Title: Skeletal muscle proteome of dystrophin-deficient and wild-type piglets: upper arm and thigh at one and four weeks of age

Upper arm and thigh skeletal muscle was taken from wild-type piglets and from genetically engineered piglets lacking dystrophin, at about one week and about four weeks after birth. Dystrophin links the muscle fibre's cytoskeleton to the surrounding matrix and protects the cell membrane during contraction. Without it, as in Duchenne muscular dystrophy, fibres repeatedly degenerate and regenerate, and the muscle becomes progressively fibrotic.

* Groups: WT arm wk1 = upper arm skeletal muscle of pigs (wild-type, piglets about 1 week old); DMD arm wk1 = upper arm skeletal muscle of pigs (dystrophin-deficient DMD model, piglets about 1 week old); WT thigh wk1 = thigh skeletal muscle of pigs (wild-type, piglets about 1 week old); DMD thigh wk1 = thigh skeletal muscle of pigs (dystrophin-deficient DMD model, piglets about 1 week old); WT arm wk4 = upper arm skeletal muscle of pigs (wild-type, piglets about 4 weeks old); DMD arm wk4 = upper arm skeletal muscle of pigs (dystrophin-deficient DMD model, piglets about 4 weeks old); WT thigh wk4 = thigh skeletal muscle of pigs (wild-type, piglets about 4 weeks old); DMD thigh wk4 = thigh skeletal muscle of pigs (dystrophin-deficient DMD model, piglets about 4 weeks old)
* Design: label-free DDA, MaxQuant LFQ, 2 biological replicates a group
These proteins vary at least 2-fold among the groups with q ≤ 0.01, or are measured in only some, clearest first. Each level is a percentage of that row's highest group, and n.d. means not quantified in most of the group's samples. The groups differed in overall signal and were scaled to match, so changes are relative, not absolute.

id,protein_name,WT arm wk1,DMD arm wk1,WT thigh wk1,DMD thigh wk1,WT arm wk4,DMD arm wk4,WT thigh wk4,DMD thigh wk4
XP_020921928.1,myosin-8 isoform X1,67,100,60,77,4,57,4,53
XP_013836784.2,myosin-3,30,84,20,66,1,82,2,100
ALB,Albumin,42,5,45,7,43,100,42,94
XP_020946619.1,parvalbumin alpha isoform X2,43,1,17,n.d.,100,62,99,24
MYH4,Myosin-4,9,6,7,6,49,20,100,30
LDHA,L-lactate dehydrogenase A chain,26,7,22,9,71,30,100,39
CKM,Creatine kinase M-type,31,12,28,14,92,54,100,49
XP_003122540.1,alpha-actinin-3 isoform X2,30,11,22,8,82,46,100,47
NP_001161104.2,"fructose-1,6-bisphosphatase isozyme 2",31,9,28,10,64,39,100,44
XP_020945467.1,protein S100-A1 isoform X2,n.d.,6,n.d.,5,3,100,n.d.,19
XP_003127419.3,"myosin-binding protein C, fast-type",31,10,24,10,91,40,100,38
XP_020954782.1,pyruvate kinase PKM isoform X7,38,14,32,16,82,38,100,48
XP_005657046.1,fructose-bisphosphate aldolase C isoform X1,24,11,25,13,61,30,100,44
ENO3,Beta-enolase,28,11,26,15,76,35,100,39
XP_003360037.3,protein-glutamine gamma-glutamyltransferase 2,23,58,25,66,19,100,10,85
XP_005655471.1,AMP deaminase 1 isoform X3,39,19,31,11,84,34,100,38
XP_020948034.1,pregnancy zone protein,29,5,25,11,25,76,17,100
GAPDH,Glyceraldehyde-3-phosphate dehydrogenase,38,12,29,14,81,44,100,50
STAT1,Signal transducer and activator of transcription 1,9,n.d.,7,17,24,59,100,59
NP_001165839.1,cysteine and glycine-rich protein 3,34,100,33,73,16,32,12,35
MB,Myoglobin,14,17,14,16,100,82,76,62
XP_003124114.4,dihydropyrimidinase-related protein 3,62,70,48,66,7,95,13,100
XP_020943663.1,fructose-bisphosphate aldolase A isoform X4,35,15,28,16,74,40,100,47
NP_001137400.1,xin actin-binding repeat-containing protein 1,28,65,14,79,7,72,7,100
XP_020955330.1,serpin A3-8,6,21,15,80,7,100,28,73
XP_020934104.1,phosphoglycerate mutase 2 isoform X1,32,12,28,13,71,39,100,44
XP_020949232.1,phosphoglucomutase-1 isoform X2,37,16,30,14,80,45,100,50
NP_001231560.1,cytoskeleton-associated protein 4,88,55,100,60,10,71,27,82
XP_003122636.2,"glycogen phosphorylase, muscle form",35,18,32,16,88,44,100,50
ATP2A3,Sarcoplasmic/endoplasmic reticulum calcium ATPase 3,20,6,10,9,100,31,28,12
XP_001924364.2,"C-1-tetrahydrofolate synthase, cytoplasmic isoform X1",100,11,67,23,n.d.,27,32,23
XP_020946577.1,glycerol-3-phosphate dehydrogenase,36,14,32,15,68,45,100,53
XP_005660429.1,alpha-1-acid glycoprotein isoform X2,90,78,91,100,12,24,11,24
NP_001231582.1,serotransferrin precursor,91,14,96,19,45,97,40,100
PFKM,"ATP-dependent 6-phosphofructokinase, muscle type",34,17,29,22,69,47,100,52
XP_020940443.1,transforming growth factor-beta-induced protein ig-h3,44,75,59,82,12,79,31,100
PSME2,Proteasome activator complex subunit 2,31,14,13,16,27,86,45,100
CA3,Carbonic anhydrase 3,11,21,12,22,100,62,84,57
HP,Haptoglobin,58,26,39,51,11,100,24,98
AK1,Adenylate kinase isoenzyme 1,36,22,32,21,81,33,100,33
XP_020949999.1,talin-2 isoform X6,51,100,59,85,13,43,22,47
XP_020937155.1,adenylosuccinate synthetase isozyme 1 isoform X1,51,23,43,20,100,78,95,69
HPX,Hemopexin,20,13,23,17,29,100,30,89
XP_020953711.1,peptidyl-prolyl cis-trans isomerase FKBP5 isoform X1,n.d.,81,13,100,n.d.,n.d.,n.d.,n.d.
XP_020921924.1,pigment epithelium-derived factor isoform X1,91,20,100,13,31,45,34,87
TFRC,Transferrin receptor protein 1,75,18,100,22,44,33,60,48
XP_003133690.2,fibronectin,52,16,45,25,14,69,16,100
HSPA1B,Heat shock 70 kDa protein 1B,32,100,26,49,25,30,21,28
PGK1,Phosphoglycerate kinase 1,37,25,38,29,79,43,100,42
XP_020937947.1,"creatine kinase S-type, mitochondrial isoform X1",42,20,42,31,100,34,83,41
NP_998952.1,alpha-1-antichymotrypsin 2 precursor,18,13,16,14,28,100,22,76
XP_003121981.4,phosphoglucomutase-like protein 5,43,100,44,60,15,32,n.d.,41
NP_001233172.1,"carnitine O-palmitoyltransferase 2, mitochondrial precursor",55,19,51,26,100,61,84,48
XP_020923522.1,myosin-10,67,96,92,100,18,75,18,62
XP_020938417.1,carnosine synthase 1 isoform X2,40,18,45,26,52,21,100,36
GPI,Glucose-6-phosphate isomerase,33,17,31,21,72,44,100,50
XP_020940050.1,PDZ and LIM domain protein 7 isoform X11,43,24,40,24,83,36,100,36
NP_001230584.1,collagen alpha-2(I) chain precursor,60,72,100,30,18,25,31,17
XP_003126030.2,NADH-cytochrome b5 reductase 3-like,50,93,60,86,25,85,31,100
XP_020950008.1,heterogeneous nuclear ribonucleoprotein L,63,100,77,53,19,46,25,51
XP_020944232.1,calsequestrin-1 isoform X1,45,30,34,24,100,60,91,52
XP_020945654.1,calsequestrin-2,47,100,65,85,30,50,27,63
XP_020951476.1,"tyrosine--tRNA ligase, cytoplasmic isoform X2",62,100,49,71,n.d.,18,31,27
MYH1,Myosin-1,54,33,51,33,100,61,98,50
XP_020951173.1,heterogeneous nuclear ribonucleoprotein R isoform X2,81,100,81,86,26,63,43,69
XP_020957573.1,nidogen-2 isoform X1,67,100,87,75,36,55,27,54
XP_005652426.1,alpha-2-HS-glycoprotein,95,58,100,71,21,44,21,45
XP_020924672.1,sarcolemmal membrane-associated protein isoform X1,54,100,53,85,38,35,26,33
XP_005654810.2,heterogeneous nuclear ribonucleoprotein M isoform X1,71,100,72,90,23,60,36,61
XP_020933449.1,carnitine O-acetyltransferase isoform X1,51,29,51,30,90,59,100,50
RPL3,Large ribosomal subunit protein uL3,100,95,89,77,21,62,36,70
MYOZ1,Myozenin-1,51,39,48,34,100,68,97,50
NP_001006592.1,"myosin regulatory light chain 2, skeletal muscle isoform",58,39,48,36,94,58,100,46
XP_020954121.1,chloride intracellular channel protein 1,66,60,67,86,27,100,53,99
XP_020936354.1,"phosphorylase b kinase regulatory subunit alpha, skeletal muscle isoform isoform X5",40,38,36,28,88,49,100,47
XP_020943881.1,"spectrin beta chain, non-erythrocytic 1 isoform X1",88,95,100,77,30,75,49,79
XP_020941340.1,sarcoplasmic/endoplasmic reticulum calcium ATPase 1 isoform X1,54,35,46,32,100,60,94,46
NP_001231403.1,peroxiredoxin-2,50,32,53,38,100,75,86,61
XP_020944105.1,prelamin-A/C isoform X1,50,100,47,76,30,64,36,65
DES,Desmin,46,100,51,86,33,61,33,64
NP_001139226.1,telethonin,37,100,31,99,72,55,50,51
ANXA2,Annexin A2,48,81,41,72,28,96,31,100
XP_020939457.1,interleukin enhancer-binding factor 3 isoform X4,74,100,92,94,37,63,36,73
NP_001254763.1,protein disulfide-isomerase A4 precursor,100,89,98,84,29,99,42,91
ACY1,Aminoacylase-1,54,36,54,37,83,71,100,79
XP_020934641.1,heterogeneous nuclear ribonucleoproteins A2/B1 isoform X3,62,100,66,81,34,49,35,48
P62802,Histone H4,55,100,67,82,36,39,36,34
RPL22,Large ribosomal subunit protein eL22,79,83,100,70,31,45,42,52
TPM1,Tropomyosin alpha-1 chain,60,47,51,42,92,61,100,48
XP_005654459.1,elongation factor 1-alpha 1 isoform X1,100,73,91,79,29,81,40,89
XP_020946138.1,alanine aminotransferase 1 isoform X4,72,55,84,71,100,53,91,29
XP_020936634.1,tropomyosin beta chain isoform X1,66,49,55,40,100,67,93,57
NP_001231061.1,serpin H1 precursor,100,55,92,61,29,65,34,64
XP_020942022.1,protein NipSnap homolog 2,45,43,49,48,100,41,80,36
NP_001001862.1,"troponin C, skeletal muscle",54,38,48,32,100,58,85,48
XP_020930619.1,nucleolin isoform X2,87,97,97,100,38,62,49,73
XP_013853732.2,phosphorylase b kinase regulatory subunit beta isoform X2,45,33,34,35,88,32,100,45
XP_001927782.1,polyadenylate-binding protein 1,100,74,94,89,33,80,35,67
RPS3,Small ribosomal subunit protein uS3,100,84,88,73,38,64,40,66
XP_020947146.1,"probable ATP-dependent RNA helicase DDX17, partial",78,100,89,86,43,68,38,64
XP_020925256.1,glycogenin-1 isoform X2,56,46,52,37,100,88,99,89
XP_020949539.1,peptidyl-prolyl cis-trans isomerase B,100,90,79,77,36,91,44,95
XP_020919682.1,heterogeneous nuclear ribonucleoprotein K isoform X2,82,100,86,90,43,67,48,67
XP_020931400.1,collagen alpha-3(VI) chain,60,100,67,88,40,55,57,74
NP_001020387.1,histone H1.2-like protein,54,100,55,76,37,39,38,36
XP_020955035.1,"spectrin beta chain, erythrocytic",61,100,69,93,41,58,48,53
XP_020942455.1,40S ribosomal protein S2,100,76,91,71,43,40,45,73
XP_020953511.1,60S ribosomal protein L10a isoform X1,100,77,88,62,39,65,44,63
XP_020929418.1,nidogen-1 isoform X2,67,100,84,92,49,39,48,40
XP_020931561.1,myomesin-2,59,51,54,42,100,56,93,57
XP_020940888.1,protein kinase C and casein kinase substrate in neurons protein 3,48,100,50,76,40,60,43,57
XP_020926755.1,collagen alpha-1(VI) chain,61,100,67,82,40,60,57,68
XP_020954007.1,synemin,42,100,47,76,59,61,47,57
XP_003360205.2,protein phosphatase 1 regulatory subunit 3A,56,47,54,44,83,50,100,55
COX5B,"Cytochrome c oxidase subunit 5B, mitochondrial",54,44,46,52,88,46,100,54
ACTA1,"Actin, alpha skeletal muscle",62,60,55,50,100,71,97,62
XP_020951556.1,"splicing factor, proline- and glutamine-rich isoform X1",77,99,81,100,45,65,54,68

Embryonic and neonatal myosins (myosin-3 and myosin-8), typical of regenerating fibres, are relatively higher in dystrophin-deficient muscle at both ages, together with Xin actin-binding repeat protein 1 and cysteine and glycine-rich protein 3. At four weeks, fast glycolytic fibre proteins such as myosin-4, parvalbumin, alpha-actinin-3, lactate dehydrogenase A and beta-enolase are highest in wild-type muscle and lower in the mutant. Albumin and other plasma proteins are highest in dystrophic muscle at four weeks, consistent with blood-derived protein leaking into damaged tissue; each group comes from only two animals.